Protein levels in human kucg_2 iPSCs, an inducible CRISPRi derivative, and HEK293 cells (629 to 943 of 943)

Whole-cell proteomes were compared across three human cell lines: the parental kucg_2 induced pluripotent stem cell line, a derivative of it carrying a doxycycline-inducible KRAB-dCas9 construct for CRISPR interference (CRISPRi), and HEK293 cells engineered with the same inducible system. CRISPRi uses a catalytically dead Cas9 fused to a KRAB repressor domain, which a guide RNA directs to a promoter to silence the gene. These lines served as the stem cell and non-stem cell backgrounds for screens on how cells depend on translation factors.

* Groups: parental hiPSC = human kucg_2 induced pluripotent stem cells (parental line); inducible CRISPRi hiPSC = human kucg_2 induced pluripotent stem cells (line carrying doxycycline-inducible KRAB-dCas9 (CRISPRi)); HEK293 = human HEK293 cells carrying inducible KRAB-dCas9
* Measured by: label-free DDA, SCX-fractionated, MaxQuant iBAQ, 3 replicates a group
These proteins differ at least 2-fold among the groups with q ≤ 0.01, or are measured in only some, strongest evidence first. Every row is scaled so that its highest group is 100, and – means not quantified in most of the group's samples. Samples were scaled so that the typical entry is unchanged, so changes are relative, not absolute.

gene,name,parental hiPSC,inducible CRISPRi hiPSC,HEK293
TMEM109,Voltage-gated monoatomic cation channel TMEM109,31,26,100
SLC27A3,Long-chain fatty acid transport protein 3,78,100,19
PLD3,5'-3' exonuclease PLD3,100,88,22
SMIM11,Small integral membrane protein 11,19,30,100
LZTFL1,Leucine zipper transcription factor-like protein 1,22,20,100
CARS1,"Cysteine--tRNA ligase, cytoplasmic",92,100,31
PDCD6,Programmed cell death protein 6,22,31,100
SELENON,Selenoprotein N,100,91,19
MYH10,Myosin-10,100,94,35
HMOX1,Heme oxygenase 1,100,23,20
MLEC,Malectin,71,100,34
GCDH,"Glutaryl-CoA dehydrogenase, mitochondrial",77,100,25
CTNNA2,Catenin alpha-2,96,100,25
OCLN,Occludin,99,100,22
DCTPP1,dCTP pyrophosphatase 1,34,31,100
DARS2,"Aspartate--tRNA ligase, mitochondrial",29,50,100
SQLE,Squalene monooxygenase,72,100,20
CASP6,Caspase-6,72,100,23
SNTB2,Beta-2-syntrophin,22,34,100
SLK,STE20-like serine/threonine-protein kinase,22,31,100
CMPK1,UMP-CMP kinase,30,48,100
PCYT2,Ethanolamine-phosphate cytidylyltransferase,94,100,23
TACC3,Transforming acidic coiled-coil-containing protein 3,100,85,24
MPI,Mannose-6-phosphate isomerase,20,25,100
TXNL1,Thioredoxin-like protein 1,100,82,35
GALNT2,Polypeptide N-acetylgalactosaminyltransferase 2,100,72,31
ADAM10,Disintegrin and metalloproteinase domain-containing protein 10,74,100,27
LIG1,DNA ligase 1,99,100,32
VCP,Transitional endoplasmic reticulum ATPase,100,95,37
RNH1,Ribonuclease inhibitor,35,40,100
IRF2BPL,Probable E3 ubiquitin-protein ligase IRF2BPL,49,100,30
MOV10,Helicase MOV-10,100,78,32
SPIN1,Spindlin-1,92,100,24
SWAP70,Switch-associated protein 70,88,100,22
ALDH6A1,"Methylmalonate-semialdehyde/malonate-semialdehyde dehydrogenase [acylating], mitochondrial",100,74,25
YAP1,Transcriptional coactivator YAP1,100,95,23
ACO2,"Aconitate hydratase, mitochondrial",59,100,37
PPDPF,Pancreatic progenitor cell differentiation and proliferation factor,100,92,24
QDPR,Dihydropteridine reductase,54,100,27
RCN2,Reticulocalbin-2,100,99,30
SNX33,Sorting nexin-33,73,100,22
CKB,Creatine kinase B-type,32,43,100
ZNF595,Zinc finger protein 595,21,25,100
TAX1BP3,Tax1-binding protein 3,87,100,29
NUCB2,Nucleobindin-2,57,23,100
HYOU1,Hypoxia up-regulated protein 1,96,100,38
THYN1,Thymocyte nuclear protein 1,100,82,24
SPCS1,Signal peptidase complex subunit 1,100,98,29
C18orf21,UPF0711 protein C18orf21,34,23,100
RAB18,Ras-related protein Rab-18,91,100,36
ALDH7A1,Alpha-aminoadipic semialdehyde dehydrogenase,100,88,39
MYL12A/MYL12B,Myosin regulatory light chain 12A,100,94,37
RRAS2,Ras-related protein R-Ras2,97,100,25
MACF1,Microtubule actin crosslinking factor 1,100,100,30
PTK2,Focal adhesion kinase 1,100,95,25
TMOD3,Tropomodulin-3,55,100,33
USP28,Ubiquitin carboxyl-terminal hydrolase 28,84,100,24
ITGB1,Integrin beta-1,79,100,27
APIP,Methylthioribulose-1-phosphate dehydratase,26,33,100
GAPDH,Glyceraldehyde-3-phosphate dehydrogenase,100,75,39
PIP4K2A,Phosphatidylinositol 5-phosphate 4-kinase type-2 alpha,100,98,25
TATDN1,Deoxyribonuclease TATDN1,100,95,27
MMTAG2,Multiple myeloma tumor-associated protein 2,25,33,100
STEEP1,STING ER exit protein,29,25,100
GDI2,Rab GDP dissociation inhibitor beta,90,100,40
NHERF1,Na(+)/H(+) exchange regulatory cofactor NHE-RF1,100,77,23
NASP,Nuclear autoantigenic sperm protein,100,86,38
ACACA,Acetyl-CoA carboxylase 1,85,100,35
NUB1,NEDD8 ultimate buster 1,23,37,100
PNKP,Bifunctional polynucleotide phosphatase/kinase,100,89,27
TUBG1/TUBG2,Tubulin gamma-1 chain,33,32,100
FASN,Fatty acid synthase,92,100,41
DDX49,Probable ATP-dependent RNA helicase DDX49,27,37,100
AIP,AH receptor-interacting protein,31,36,100
EPS15,Epidermal growth factor receptor substrate 15,24,35,100
MXRA7,Matrix-remodeling-associated protein 7,24,50,100
FAM120A,Constitutive coactivator of PPAR-gamma-like protein 1,28,27,100
UBR4,E3 ubiquitin-protein ligase UBR4,100,92,35
ACOT7,Cytosolic acyl coenzyme A thioester hydrolase,96,100,38
BEND3,BEN domain-containing protein 3,100,71,24
PDK3,"[Pyruvate dehydrogenase (acetyl-transferring)] kinase isozyme 3, mitochondrial",65,100,25
ECHDC1,Ethylmalonyl-CoA decarboxylase,51,100,30
HELLS,Lymphoid-specific helicase,100,98,37
TUBGCP3,Gamma-tubulin complex component 3,28,27,100
PLOD1,"Procollagen-lysine,2-oxoglutarate 5-dioxygenase 1",33,37,100
UBL4A,Ubiquitin-like protein 4A,25,37,100
C11orf98,Uncharacterized protein C11orf98,100,73,28
IMPDH1,Inosine-5'-monophosphate dehydrogenase 1,37,30,100
PARP1,Poly [ADP-ribose] polymerase 1,53,41,100
SLC39A14,Metal cation symporter ZIP14,70,100,28
ADI1,Acireductone dioxygenase,42,35,100
MON2,Protein MON2 homolog,27,53,100
LPP,Lipoma-preferred partner,100,76,27
IDH3A,"Isocitrate dehydrogenase [NAD] subunit alpha, mitochondrial",35,51,100
EPPK1,Epiplakin,37,30,100
ASMTL,Probable bifunctional dTTP/UTP pyrophosphatase/methyltransferase protein,100,56,29
ACAA2,"3-ketoacyl-CoA thiolase, mitochondrial",100,78,33
CSK,Tyrosine-protein kinase CSK,30,35,100
HECTD1,E3 ubiquitin-protein ligase HECTD1,37,31,100
DLGAP5,Disks large-associated protein 5,100,80,29
SNAP23,Synaptosomal-associated protein 23,74,100,34
ACO1,Cytoplasmic aconitate hydratase,75,100,27
SEC23B,Protein transport protein Sec23B,100,97,37
RABGGTA,Geranylgeranyl transferase type-2 subunit alpha,27,53,100
AKR7A2,Aflatoxin B1 aldehyde reductase member 2,35,48,100
STMN1,Stathmin,100,83,33
CAPZA2,F-actin-capping protein subunit alpha-2,66,100,31
ARHGAP1,Rho GTPase-activating protein 1,84,100,35
GRB2,Growth factor receptor-bound protein 2,37,44,100
MACROH2A2,Core histone macro-H2A.2,28,80,100
PPIL4,Peptidyl-prolyl cis-trans isomerase-like 4,55,31,100
SCRN1,Secernin-1,56,100,30
TMBIM6,Bax inhibitor 1,97,100,31
EPRS1,Bifunctional glutamate/proline--tRNA ligase,52,43,100
TIMM8A,Mitochondrial import inner membrane translocase subunit Tim8 A,68,40,100
ELOVL5,Very long chain fatty acid elongase 5,100,86,33
PPIH,Peptidyl-prolyl cis-trans isomerase H,41,30,100
CD81,CD81 antigen,30,77,100
LSM14B,Protein LSM14 homolog B,100,91,29
LACTB2,Endoribonuclease LACTB2,32,39,100
CDK2,Cyclin-dependent kinase 2,36,40,100
ZNHIT2,Zinc finger HIT domain-containing protein 2,29,32,100
DHX30,ATP-dependent RNA helicase DHX30,38,37,100
GSTO1,Glutathione S-transferase omega-1,34,55,100
YBX1,Y-box-binding protein 1,100,72,43
NDUFA13,NADH dehydrogenase [ubiquinone] 1 alpha subcomplex subunit 13,31,43,100
NAGK,N-acetyl-D-glucosamine kinase,62,100,29
JMJD6,Bifunctional arginine demethylase and lysyl-hydroxylase JMJD6,39,28,100
NIPSNAP1,Protein NipSnap homolog 1,100,94,39
RSU1,Ras suppressor protein 1,100,61,33
ARFIP1,Arfaptin-1,83,100,28
PFN1,Profilin-1,100,94,43
EIF2D,Eukaryotic translation initiation factor 2D,28,30,100
MRI1,Methylthioribose-1-phosphate isomerase,37,29,100
TOP2A,DNA topoisomerase 2-alpha,100,90,42
TIPRL,TIP41-like protein,37,31,100
AGO2,Protein argonaute-2,100,70,33
CTBP2,C-terminal-binding protein 2,100,72,32
POR,NADPH--cytochrome P450 reductase,86,100,36
CDKAL1,Threonylcarbamoyladenosine tRNA methylthiotransferase,97,100,31
LMNA,Prelamin-A/C,42,37,100
PREPL,Prolyl endopeptidase-like,48,32,100
SGTB,Small glutamine-rich tetratricopeptide repeat-containing protein beta,30,30,100
PPM1B,Protein phosphatase 1B,100,98,35
PABPN1,Polyadenylate-binding protein 2,100,55,32
COX17,Cytochrome c oxidase copper chaperone,60,100,34
LAMB1,Laminin subunit beta-1,32,100,38
LBR,Delta(14)-sterol reductase LBR,33,33,100
SPAG9,C-Jun-amino-terminal kinase-interacting protein 4,51,30,100
ABRAXAS2,BRISC complex subunit Abraxas 2,45,30,100
MB21D2,Nucleotidyltransferase MB21D2,82,100,30
ZMYM3,Zinc finger MYM-type protein 3,100,75,31
SSBP3,Single-stranded DNA-binding protein 3,94,100,30
TM9SF2,Transmembrane 9 superfamily member 2,100,81,34
KCMF1,E3 ubiquitin-protein ligase KCMF1,100,87,33
USO1,General vesicular transport factor p115,89,100,40
SLC25A24,Mitochondrial adenyl nucleotide antiporter SLC25A24,62,100,39
WDR1,WD repeat-containing protein 1,100,97,34
TSEN34,tRNA-splicing endonuclease subunit Sen34,30,34,100
ANK3,Ankyrin-3,70,100,32
WBP2,WW domain-binding protein 2,31,33,100
GSTP1,Glutathione S-transferase P,77,100,42
PPA1,Inorganic pyrophosphatase,38,56,100
BRD2,Bromodomain-containing protein 2,37,39,100
FKBP10,Peptidyl-prolyl cis-trans isomerase FKBP10,100,83,38
NOC4L,Nucleolar complex protein 4 homolog,35,48,100
CDC40,Pre-mRNA-processing factor 17,32,45,100
NSF,Vesicle-fusing ATPase,39,43,100
YWHAQ,14-3-3 protein theta,82,100,34
SCPEP1,Retinoid-inducible serine carboxypeptidase,100,56,32
CTSB,Cathepsin B,36,66,100
SELENOF,Selenoprotein F,100,98,34
ZNF622,Cytoplasmic 60S subunit biogenesis factor ZNF622,42,33,100
PSME2,Proteasome activator complex subunit 2,98,100,39
SPAG7,Sperm-associated antigen 7,92,100,37
SNX3,Sorting nexin-3,37,46,100
G6PD,Glucose-6-phosphate 1-dehydrogenase,84,100,42
AP2A1,AP-2 complex subunit alpha-1,74,100,36
CBX2,Chromobox protein homolog 2,97,100,33
MSH2,DNA mismatch repair protein Msh2,100,99,44
SPART,Spartin,52,100,35
LCMT1,Leucine carboxyl methyltransferase 1,100,67,32
SPCS3,Signal peptidase complex subunit 3,95,100,40
EPHX1,Epoxide hydrolase 1,100,65,34
HLA-C,"HLA class I histocompatibility antigen, C alpha chain",91,100,32
HP1BP3,Heterochromatin protein 1-binding protein 3,39,35,100
TMEM126A,Transmembrane protein 126A,97,100,38
HSPA9,"Stress-70 protein, mitochondrial",85,100,43
RBP1,Retinol-binding protein 1,64,100,33
GOPC,Golgi-associated PDZ and coiled-coil motif-containing protein,33,35,100
NUP43,Nucleoporin Nup43,40,40,100
RAB1B,Ras-related protein Rab-1B,73,100,35
CCNB1,G2/mitotic-specific cyclin-B1,85,100,35
CBX1,Chromobox protein homolog 1,100,54,38
MSI2,RNA-binding protein Musashi homolog 2,33,40,100
GABARAPL2,Gamma-aminobutyric acid receptor-associated protein-like 2,49,38,100
EHMT1,Histone-lysine N-methyltransferase EHMT1,100,92,33
ACTG1,"Actin, cytoplasmic 2",100,81,44
EPN1,Epsin-1,69,100,35
TCEA1,Transcription elongation factor A protein 1,63,100,35
EIF2B3,Translation initiation factor eIF2B subunit gamma,37,34,100
TLE3,Transducin-like enhancer protein 3,36,40,100
PXN,Paxillin,100,84,34
XRN2,5'-3' exoribonuclease 2,100,69,35
KPNA2,Importin subunit alpha-1,100,79,46
ALDH3A2,Aldehyde dehydrogenase family 3 member A2,66,100,41
UGDH,UDP-glucose 6-dehydrogenase,91,100,42
GFPT1,Glutamine--fructose-6-phosphate aminotransferase [isomerizing] 1,100,81,40
ERLIN2,Erlin-2,89,100,39
CTNND1,Catenin delta-1,87,100,45
HK2,Hexokinase-2,99,100,39
TIMM44,Mitochondrial import inner membrane translocase subunit TIM44,100,98,44
GLO1,Lactoylglutathione lyase,41,43,100
CARHSP1,Calcium-regulated heat-stable protein 1,100,84,40
RBM15,RNA-binding protein 15,42,36,100
ALDH2,"Aldehyde dehydrogenase, mitochondrial",100,57,39
ANXA2/ANXA2P2,Annexin A2,45,50,100
SEC11A,Signal peptidase complex catalytic subunit SEC11A,100,86,34
PYGB,"Glycogen phosphorylase, brain form",100,88,34
VPS35,Vacuolar protein sorting-associated protein 35,39,48,100
ACAD9,"Complex I assembly factor ACAD9, mitochondrial",35,43,100
KIF5B,Kinesin-1 heavy chain,45,51,100
SDC1,Syndecan-1,34,100,–
MAZ,Myc-associated zinc finger protein,40,37,100
CD276,CD276 antigen,100,94,36
MRTO4,mRNA turnover protein 4 homolog,44,53,100
RAB14,Ras-related protein Rab-14,48,38,100
PGM2,Phosphopentomutase,37,44,100
NIT2,Omega-amidase NIT2,41,43,100
SET,Protein SET,100,100,39
RABL6,Rab-like protein 6,44,36,100
REXO4,RNA exonuclease 4,36,59,100
NOMO2/NOMO3,BOS complex subunit NOMO2,100,82,42
COLGALT1,Procollagen galactosyltransferase 1,38,38,100
EBNA1BP2,Probable rRNA-processing protein EBP2,43,46,100
PSME1,Proteasome activator complex subunit 1,95,100,42
PRRC1,Protein PRRC1,85,100,45
MZT2B/MZT2A,Mitotic-spindle organizing protein 2B,49,41,100
CKS2,Cyclin-dependent kinases regulatory subunit 2,37,50,100
ZCCHC3,Zinc finger CCHC domain-containing protein 3,100,69,37
EIF4E,Eukaryotic translation initiation factor 4E,81,100,44
PDHB,"Pyruvate dehydrogenase E1 component subunit beta, mitochondrial",77,100,46
SMARCAD1,SWI/SNF-related matrix-associated actin-dependent regulator of chromatin subfamily A containing DEAD/H box 1,85,100,37
CMC2,COX assembly mitochondrial protein 2 homolog,39,100,79
STRBP,Spermatid perinuclear RNA-binding protein,75,100,39
YWHAH,14-3-3 protein eta,100,85,46
MTAP,S-methyl-5'-thioadenosine phosphorylase,97,100,45
MTA2,Metastasis-associated protein MTA2,50,40,100
TTYH3,Protein tweety homolog 3,100,69,39
PFKL,"ATP-dependent 6-phosphofructokinase, liver type",41,54,100
DCXR,L-xylulose reductase,40,48,100
LRBA,Lipopolysaccharide-responsive and beige-like anchor protein,100,93,41
LCK,Tyrosine-protein kinase Lck,100,39,–
GCLM,Glutamate--cysteine ligase regulatory subunit,42,49,100
PRKAR2A,cAMP-dependent protein kinase type II-alpha regulatory subunit,50,43,100
CUL2,Cullin-2,44,43,100
SUPV3L1,"ATP-dependent RNA helicase SUPV3L1, mitochondrial",44,40,100
ECH1,"Delta(3,5)-Delta(2,4)-dienoyl-CoA isomerase, mitochondrial",100,86,45
PGM1,Phosphoglucomutase-1,70,100,44
ACAT2,"Acetyl-CoA acetyltransferase, cytosolic",69,100,42
GOLPH3,Golgi phosphoprotein 3,71,100,40
MIX23,Protein MIX23,100,68,39
MGME1,Mitochondrial genome maintenance exonuclease 1,100,79,44
ALDH1B1,"Aldehyde dehydrogenase X, mitochondrial",100,65,47
CGAS,Cyclic GMP-AMP synthase,100,46,–
AP1S2,AP-1 complex subunit sigma-2,100,91,42
GNS,N-acetylglucosamine-6-sulfatase,43,55,100
TUBA1B,Tubulin alpha-1B chain,100,98,49
UBE2M,NEDD8-conjugating enzyme Ubc12,42,45,100
PRDX5,"Peroxiredoxin-5, mitochondrial",88,100,48
TXN,Thioredoxin,43,48,100
HUWE1,E3 ubiquitin-protein ligase HUWE1,100,96,44
ISOC1,Isochorismatase domain-containing protein 1,47,43,100
PDXDC1,Pyridoxal-dependent decarboxylase domain-containing protein 1,100,95,43
HDGF,Hepatoma-derived growth factor,47,67,100
DNAJA1,DnaJ homolog subfamily A member 1,100,91,43
SEPTIN9,Septin-9,100,75,43
SRP14,Signal recognition particle 14 kDa protein,100,79,48
PPT1,Palmitoyl-protein thioesterase 1,100,93,44
DPP3,Dipeptidyl peptidase 3,100,95,46
RPL29,Large ribosomal subunit protein eL29,100,60,43
DDX47,Probable ATP-dependent RNA helicase DDX47,46,45,100
DNAJC8,DnaJ homolog subfamily C member 8,44,49,100
ME2,"NAD-dependent malic enzyme, mitochondrial",96,100,45
HBS1L,HBS1-like protein,45,58,100
WDR82,WD repeat-containing protein 82,46,55,100
PRPF4,U4/U6 small nuclear ribonucleoprotein Prp4,52,48,100
PIK3C2A,Phosphatidylinositol 4-phosphate 3-kinase C2 domain-containing subunit alpha,100,99,45
STOM,Stomatin,89,100,46
MEST,Mesoderm-specific transcript homolog protein,48,100,–
RPA2,Replication protein A 32 kDa subunit,67,47,100
RCC1,Regulator of chromosome condensation,47,65,100
CALR,Calreticulin,100,97,47
RAB11B,Ras-related protein Rab-11B,100,100,48
RMC1,Regulator of MON1-CCZ1 complex,46,50,100
TMX2,Thioredoxin-related transmembrane protein 2,85,100,48
PSMD9,26S proteasome non-ATPase regulatory subunit 9,48,56,100
THOC3,THO complex subunit 3,49,47,100
MRPL37,Large ribosomal subunit protein mL37,52,50,100
PTBP3,Polypyrimidine tract-binding protein 3,48,69,100
RTN4,Reticulon-4,100,87,50
ARF4,ADP-ribosylation factor 4,100,82,50
MDK,Midkine,42,100,–
EPCAM,Epithelial cell adhesion molecule,63,100,–
WFDC2,WAP four-disulfide core domain protein 2,47,100,–
SDC4,Syndecan-4,49,100,–
SRD5A3,Polyprenal reductase,100,65,–
ISG15,Ubiquitin-like protein ISG15,100,66,–
PLPP2,Phospholipid phosphatase 2,76,100,–
SPINT1,Kunitz-type protease inhibitor 1,82,100,–
PDPN,Podoplanin,100,74,–
SLC38A5,Sodium-coupled neutral amino acid transporter 5,100,91,–
JUN,Transcription factor Jun,–,–,100
MTURN,Maturin,–,–,100
PLP2,Proteolipid protein 2,–,–,100